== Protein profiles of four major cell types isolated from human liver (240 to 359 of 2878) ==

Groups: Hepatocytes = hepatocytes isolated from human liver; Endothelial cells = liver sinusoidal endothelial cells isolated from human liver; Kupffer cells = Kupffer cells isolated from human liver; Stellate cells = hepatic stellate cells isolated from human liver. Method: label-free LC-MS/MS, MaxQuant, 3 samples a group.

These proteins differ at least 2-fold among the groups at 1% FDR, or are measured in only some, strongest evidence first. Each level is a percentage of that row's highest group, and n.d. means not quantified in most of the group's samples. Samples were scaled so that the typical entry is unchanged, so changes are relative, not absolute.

- EGFR Epidermal growth factor receptor — Hepatocytes = 100, Endothelial cells = 2, Kupffer cells = 1, Stellate cells = 64
- ACOT7 Cytosolic acyl coenzyme A thioester hydrolase — Hepatocytes = 2, Endothelial cells = 83, Kupffer cells = 4, Stellate cells = 100
- RAB8B Ras-related protein Rab-8B — Hepatocytes = 3, Endothelial cells = 13, Kupffer cells = 100, Stellate cells = <1
- SFXN5 Sideroflexin-5 — Hepatocytes = 100, Endothelial cells = n.d., Kupffer cells = 8, Stellate cells = <1
- H1-5 Histone H1.5 — Hepatocytes = 2, Endothelial cells = 14, Kupffer cells = 100, Stellate cells = 4
- CISD3 CDGSH iron-sulfur domain-containing protein 3, mitochondrial — Hepatocytes = 100, Endothelial cells = 2, Kupffer cells = 15, Stellate cells = 1
- AIFM1 Apoptosis-inducing factor 1, mitochondrial — Hepatocytes = 100, Endothelial cells = 2, Kupffer cells = 16, Stellate cells = 6
- DDT/DDTL D-dopachrome decarboxylase — Hepatocytes = 100, Endothelial cells = 1, Kupffer cells = 4, Stellate cells = 2
- CNN3 Calponin-3 — Hepatocytes = 8, Endothelial cells = 68, Kupffer cells = 2, Stellate cells = 100
- HMGCL Hydroxymethylglutaryl-CoA lyase, mitochondrial — Hepatocytes = 100, Endothelial cells = 1, Kupffer cells = 16, Stellate cells = 3
- COL3A1 Collagen alpha-1(III) chain — Hepatocytes = n.d., Endothelial cells = 4, Kupffer cells = <1, Stellate cells = 100
- COMTD1 Catechol O-methyltransferase domain-containing protein 1 — Hepatocytes = 100, Endothelial cells = <1, Kupffer cells = 16, Stellate cells = 3
- AGPAT2 1-acyl-sn-glycerol-3-phosphate acyltransferase beta — Hepatocytes = 100, Endothelial cells = <1, Kupffer cells = 6, Stellate cells = 10
- PTGR1 Prostaglandin reductase 1 — Hepatocytes = 100, Endothelial cells = 3, Kupffer cells = 1, Stellate cells = 2
- EPB41L2 Band 4.1-like protein 2 — Hepatocytes = 1, Endothelial cells = 54, Kupffer cells = 100, Stellate cells = 75
- GOT1 Aspartate aminotransferase, cytoplasmic — Hepatocytes = 100, Endothelial cells = 3, Kupffer cells = 2, Stellate cells = 4
- APOE Apolipoprotein E — Hepatocytes = 100, Endothelial cells = <1, Kupffer cells = 29, Stellate cells = 9
- BPHL Serine hydrolase BPHL — Hepatocytes = 100, Endothelial cells = 1, Kupffer cells = 9, Stellate cells = 4
- LGALS3 Galectin-3 — Hepatocytes = <1, Endothelial cells = 69, Kupffer cells = 100, Stellate cells = 69
- KMT2D Histone-lysine N-methyltransferase 2D — Hepatocytes = 100, Endothelial cells = <1, Kupffer cells = 2, Stellate cells = 3
- CRYZ Quinone oxidoreductase — Hepatocytes = 100, Endothelial cells = 3, Kupffer cells = 15, Stellate cells = 2
- SEC16B Protein transport protein Sec16B — Hepatocytes = 100, Endothelial cells = n.d., Kupffer cells = <1, Stellate cells = n.d.
- PRKCB Protein kinase C beta type — Hepatocytes = 2, Endothelial cells = 2, Kupffer cells = 100, Stellate cells = 4
- ENPP1 Ectonucleotide pyrophosphatase/phosphodiesterase family member 1 — Hepatocytes = 100, Endothelial cells = <1, Kupffer cells = 3, Stellate cells = 2
- TTC36 Tetratricopeptide repeat protein 36 — Hepatocytes = 100, Endothelial cells = n.d., Kupffer cells = <1, Stellate cells = n.d.
- PPIC Peptidyl-prolyl cis-trans isomerase C — Hepatocytes = 1, Endothelial cells = 9, Kupffer cells = 2, Stellate cells = 100
- RNASET2 Ribonuclease T2 — Hepatocytes = 7, Endothelial cells = 4, Kupffer cells = 100, Stellate cells = <1
- SERPINH1 Serpin H1 — Hepatocytes = 3, Endothelial cells = 37, Kupffer cells = 3, Stellate cells = 100
- MANBA Beta-mannosidase — Hepatocytes = 6, Endothelial cells = 1, Kupffer cells = 100, Stellate cells = 38
- C1RL Complement C1r subcomponent-like protein — Hepatocytes = 100, Endothelial cells = 1, Kupffer cells = 11, Stellate cells = 6
- PEX11G Peroxisomal membrane protein 11C — Hepatocytes = 100, Endothelial cells = <1, Kupffer cells = 9, Stellate cells = n.d.
- DHRS7 Dehydrogenase/reductase SDR family member 7 — Hepatocytes = 100, Endothelial cells = 2, Kupffer cells = 49, Stellate cells = 19
- F12 Coagulation factor XII — Hepatocytes = 100, Endothelial cells = n.d., Kupffer cells = 1, Stellate cells = n.d.
- GLS Glutaminase kidney isoform, mitochondrial — Hepatocytes = 3, Endothelial cells = 15, Kupffer cells = 20, Stellate cells = 100
- LCP1 Plastin-2 — Hepatocytes = 1, Endothelial cells = 2, Kupffer cells = 100, Stellate cells = 6
- LBR Delta(14)-sterol reductase LBR — Hepatocytes = 26, Endothelial cells = 27, Kupffer cells = 100, Stellate cells = 2
- HSD17B11 Estradiol 17-beta-dehydrogenase 11 — Hepatocytes = 100, Endothelial cells = 3, Kupffer cells = 41, Stellate cells = 7
- MCAM Cell surface glycoprotein MUC18 — Hepatocytes = n.d., Endothelial cells = 100, Kupffer cells = <1, Stellate cells = 2
- MGAM Maltase-glucoamylase — Hepatocytes = n.d., Endothelial cells = n.d., Kupffer cells = 100, Stellate cells = <1
- NNT NAD(P) transhydrogenase, mitochondrial — Hepatocytes = 100, Endothelial cells = 3, Kupffer cells = 25, Stellate cells = 8
- H1-2 Histone H1.2 — Hepatocytes = 13, Endothelial cells = 8, Kupffer cells = 100, Stellate cells = 3
- SOD2 Superoxide dismutase [Mn], mitochondrial — Hepatocytes = 100, Endothelial cells = 3, Kupffer cells = 42, Stellate cells = 53
- SUOX Sulfite oxidase, mitochondrial — Hepatocytes = 100, Endothelial cells = <1, Kupffer cells = 9, Stellate cells = 3
- LGALS1 Galectin-1 — Hepatocytes = 3, Endothelial cells = 56, Kupffer cells = 50, Stellate cells = 100
- COL4A1 Collagen alpha-1(IV) chain — Hepatocytes = <1, Endothelial cells = 90, Kupffer cells = 4, Stellate cells = 100
- FMNL1 Formin-like protein 1 — Hepatocytes = n.d., Endothelial cells = <1, Kupffer cells = 100, Stellate cells = n.d.
- GNG12 Guanine nucleotide-binding protein G(I)/G(S)/G(O) subunit gamma-12 — Hepatocytes = 16, Endothelial cells = 46, Kupffer cells = <1, Stellate cells = 100
- ST6GAL1 Beta-galactoside alpha-2,6-sialyltransferase 1 — Hepatocytes = 100, Endothelial cells = n.d., Kupffer cells = 6, Stellate cells = <1
- ITGAX Integrin alpha-X — Hepatocytes = n.d., Endothelial cells = <1, Kupffer cells = 100, Stellate cells = n.d.
- CTH Cystathionine gamma-lyase — Hepatocytes = 100, Endothelial cells = n.d., Kupffer cells = 1, Stellate cells = <1
- NAAA N-acylethanolamine-hydrolyzing acid amidase — Hepatocytes = 100, Endothelial cells = 6, Kupffer cells = 94, Stellate cells = 2
- PKLR Pyruvate kinase PKLR — Hepatocytes = 100, Endothelial cells = n.d., Kupffer cells = 1, Stellate cells = n.d.
- QPRT Nicotinate-nucleotide pyrophosphorylase [carboxylating] — Hepatocytes = 100, Endothelial cells = 1, Kupffer cells = 4, Stellate cells = 7
- ALDH3B1 Aldehyde dehydrogenase family 3 member B1 — Hepatocytes = n.d., Endothelial cells = <1, Kupffer cells = 100, Stellate cells = 3
- DPYSL2 Dihydropyrimidinase-related protein 2 — Hepatocytes = 2, Endothelial cells = 78, Kupffer cells = 86, Stellate cells = 100
- CTPS1 CTP synthase 1 — Hepatocytes = <1, Endothelial cells = 64, Kupffer cells = 17, Stellate cells = 100
- RMDN2 Regulator of microtubule dynamics protein 2 — Hepatocytes = 100, Endothelial cells = <1, Kupffer cells = 6, Stellate cells = 4
- BAG3 BAG family molecular chaperone regulator 3 — Hepatocytes = 5, Endothelial cells = 44, Kupffer cells = 2, Stellate cells = 100
- ECI2 Enoyl-CoA delta isomerase 2 — Hepatocytes = 100, Endothelial cells = 3, Kupffer cells = 12, Stellate cells = 4
- SEC14L2 SEC14-like protein 2 — Hepatocytes = 100, Endothelial cells = 2, Kupffer cells = 2, Stellate cells = <1
- SLC35D1 Nucleotide sugar transporter SLC35D1 — Hepatocytes = 100, Endothelial cells = n.d., Kupffer cells = 10, Stellate cells = <1
- MFSD10 Major facilitator superfamily domain-containing protein 10 — Hepatocytes = 3, Endothelial cells = 32, Kupffer cells = 100, Stellate cells = 80
- S100A4 Protein S100-A4 — Hepatocytes = n.d., Endothelial cells = 2, Kupffer cells = 100, Stellate cells = 16
- NDRG2 Protein NDRG2 — Hepatocytes = 100, Endothelial cells = <1, Kupffer cells = 9, Stellate cells = n.d.
- GSN Gelsolin — Hepatocytes = 3, Endothelial cells = 14, Kupffer cells = 100, Stellate cells = 48
- TMT1B Thiol S-methyltransferase TMT1B — Hepatocytes = 100, Endothelial cells = n.d., Kupffer cells = 11, Stellate cells = 1
- MPRIP Myosin phosphatase Rho-interacting protein — Hepatocytes = 6, Endothelial cells = 24, Kupffer cells = 2, Stellate cells = 100
- WASF2 Actin-binding protein WASF2 — Hepatocytes = <1, Endothelial cells = 41, Kupffer cells = 100, Stellate cells = 15
- TMEM53 Transmembrane protein 53 — Hepatocytes = 100, Endothelial cells = <1, Kupffer cells = n.d., Stellate cells = 4
- RDH10 Retinol dehydrogenase 10 — Hepatocytes = 100, Endothelial cells = 1, Kupffer cells = n.d., Stellate cells = 54
- NDUFB2 NADH dehydrogenase [ubiquinone] 1 beta subcomplex subunit 2, mitochondrial — Hepatocytes = 6, Endothelial cells = 24, Kupffer cells = 100, Stellate cells = <1
- VPS11 Vacuolar protein sorting-associated protein 11 homolog — Hepatocytes = 1, Endothelial cells = 26, Kupffer cells = 100, Stellate cells = 36
- TXNRD1 Thioredoxin reductase 1, cytoplasmic — Hepatocytes = 4, Endothelial cells = 75, Kupffer cells = 10, Stellate cells = 100
- C1orf198 Uncharacterized protein C1orf198 — Hepatocytes = n.d., Endothelial cells = 1, Kupffer cells = n.d., Stellate cells = 100
- WARS1 Tryptophan--tRNA ligase, cytoplasmic — Hepatocytes = <1, Endothelial cells = 100, Kupffer cells = 47, Stellate cells = 60
- AKAP1 A-kinase anchor protein 1, mitochondrial — Hepatocytes = 100, Endothelial cells = 2, Kupffer cells = <1, Stellate cells = n.d.
- RNASE3 Eosinophil cationic protein — Hepatocytes = 1, Endothelial cells = n.d., Kupffer cells = 100, Stellate cells = n.d.
- HSDL2 Hydroxysteroid dehydrogenase-like protein 2 — Hepatocytes = 100, Endothelial cells = 2, Kupffer cells = 16, Stellate cells = 6
- MRC1 Macrophage mannose receptor 1 — Hepatocytes = <1, Endothelial cells = 35, Kupffer cells = 100, Stellate cells = n.d.
- COQ8A Atypical kinase COQ8A, mitochondrial — Hepatocytes = 100, Endothelial cells = 1, Kupffer cells = 5, Stellate cells = 3
- AUH Methylglutaconyl-CoA hydratase, mitochondrial — Hepatocytes = 100, Endothelial cells = n.d., Kupffer cells = 26, Stellate cells = <1
- HAAO 3-hydroxyanthranilate 3,4-dioxygenase — Hepatocytes = 100, Endothelial cells = n.d., Kupffer cells = 2, Stellate cells = n.d.
- LAMB1 Laminin subunit beta-1 — Hepatocytes = <1, Endothelial cells = 52, Kupffer cells = n.d., Stellate cells = 100
- IVD Isovaleryl-CoA dehydrogenase, mitochondrial — Hepatocytes = 100, Endothelial cells = 4, Kupffer cells = 40, Stellate cells = 5
- TNKS1BP1 182 kDa tankyrase-1-binding protein — Hepatocytes = 100, Endothelial cells = 39, Kupffer cells = 2, Stellate cells = 83
- ADH1C Alcohol dehydrogenase 1C — Hepatocytes = 100, Endothelial cells = n.d., Kupffer cells = 1, Stellate cells = n.d.
- ITGAV Integrin alpha-V — Hepatocytes = 2, Endothelial cells = 23, Kupffer cells = 12, Stellate cells = 100
- SEPHS2 Selenide, water dikinase 2 — Hepatocytes = 100, Endothelial cells = 2, Kupffer cells = 12, Stellate cells = <1
- PEMT Phosphatidylethanolamine N-methyltransferase — Hepatocytes = 100, Endothelial cells = 2, Kupffer cells = n.d., Stellate cells = 2
- ARHGDIB Rho GDP-dissociation inhibitor 2 — Hepatocytes = n.d., Endothelial cells = 14, Kupffer cells = 100, Stellate cells = 2
- PPFIBP1 Liprin-beta-1 — Hepatocytes = 11, Endothelial cells = 100, Kupffer cells = 2, Stellate cells = 45
- LPCAT3 Lysophospholipid acyltransferase 5 — Hepatocytes = 100, Endothelial cells = 4, Kupffer cells = 34, Stellate cells = 8
- HCK Tyrosine-protein kinase HCK — Hepatocytes = n.d., Endothelial cells = 2, Kupffer cells = 100, Stellate cells = 1
- FECH Ferrochelatase, mitochondrial — Hepatocytes = 100, Endothelial cells = 4, Kupffer cells = 33, Stellate cells = 7
- HSD17B4 Peroxisomal multifunctional enzyme type 2 — Hepatocytes = 100, Endothelial cells = 4, Kupffer cells = 17, Stellate cells = 9
- FAP Prolyl endopeptidase FAP — Hepatocytes = n.d., Endothelial cells = 2, Kupffer cells = n.d., Stellate cells = 100
- COBLL1 Cordon-bleu protein-like 1 — Hepatocytes = 100, Endothelial cells = n.d., Kupffer cells = n.d., Stellate cells = 1
- SUCLG2 Succinate--CoA ligase [GDP-forming] subunit beta, mitochondrial — Hepatocytes = 100, Endothelial cells = 5, Kupffer cells = 43, Stellate cells = 6
- ABCC3 ATP-binding cassette sub-family C member 3 — Hepatocytes = 100, Endothelial cells = n.d., Kupffer cells = 21, Stellate cells = 2
- SERPINB1 Leukocyte elastase inhibitor — Hepatocytes = 3, Endothelial cells = 4, Kupffer cells = 100, Stellate cells = 2
- CD68 Macrosialin — Hepatocytes = 2, Endothelial cells = 2, Kupffer cells = 100, Stellate cells = 5
- TPM2 Tropomyosin beta chain — Hepatocytes = n.d., Endothelial cells = 3, Kupffer cells = n.d., Stellate cells = 100
- SIRPA/SIRPB1 Tyrosine-protein phosphatase non-receptor type substrate 1 — Hepatocytes = 2, Endothelial cells = 1, Kupffer cells = 100, Stellate cells = 28
- NIT2 Omega-amidase NIT2 — Hepatocytes = 100, Endothelial cells = 4, Kupffer cells = 3, Stellate cells = 5
- HK1 Hexokinase-1 — Hepatocytes = 2, Endothelial cells = 46, Kupffer cells = 70, Stellate cells = 100
- IDH2 Isocitrate dehydrogenase [NADP], mitochondrial — Hepatocytes = 100, Endothelial cells = 4, Kupffer cells = 34, Stellate cells = 5
- LDHB L-lactate dehydrogenase B chain — Hepatocytes = 2, Endothelial cells = 100, Kupffer cells = 94, Stellate cells = 94
- TXNRD2 Thioredoxin reductase 2, mitochondrial — Hepatocytes = 100, Endothelial cells = 3, Kupffer cells = 10, Stellate cells = 2
- TLCD4 TLC domain-containing protein 4 — Hepatocytes = 100, Endothelial cells = n.d., Kupffer cells = 14, Stellate cells = 1
- TMEM205 Transmembrane protein 205 — Hepatocytes = 100, Endothelial cells = 4, Kupffer cells = 14, Stellate cells = 5
- AKR1C2 Aldo-keto reductase family 1 member C2 — Hepatocytes = 100, Endothelial cells = <1, Kupffer cells = 1, Stellate cells = 1
- FAHD2A/FAHD2B Oxaloacetate tautomerase FAHD2A, mitochondrial — Hepatocytes = 100, Endothelial cells = 1, Kupffer cells = 16, Stellate cells = 3
- GPD2 Glycerol-3-phosphate dehydrogenase, mitochondrial — Hepatocytes = 3, Endothelial cells = 24, Kupffer cells = 100, Stellate cells = 32
- VIM Vimentin — Hepatocytes = 4, Endothelial cells = 60, Kupffer cells = 46, Stellate cells = 100
- LYN Tyrosine-protein kinase Lyn — Hepatocytes = <1, Endothelial cells = 6, Kupffer cells = 100, Stellate cells = 3
- PEBP1 Phosphatidylethanolamine-binding protein 1 — Hepatocytes = 100, Endothelial cells = 4, Kupffer cells = 7, Stellate cells = 3
- UGDH UDP-glucose 6-dehydrogenase — Hepatocytes = 100, Endothelial cells = 30, Kupffer cells = 3, Stellate cells = 29
- H1-10 Histone H1.10 — Hepatocytes = 8, Endothelial cells = 10, Kupffer cells = 100, Stellate cells = 3
- HAGH Hydroxyacylglutathione hydrolase, mitochondrial — Hepatocytes = 100, Endothelial cells = 2, Kupffer cells = 7, Stellate cells = 3
- CA2 Carbonic anhydrase 2 — Hepatocytes = 100, Endothelial cells = n.d., Kupffer cells = 3, Stellate cells = n.d.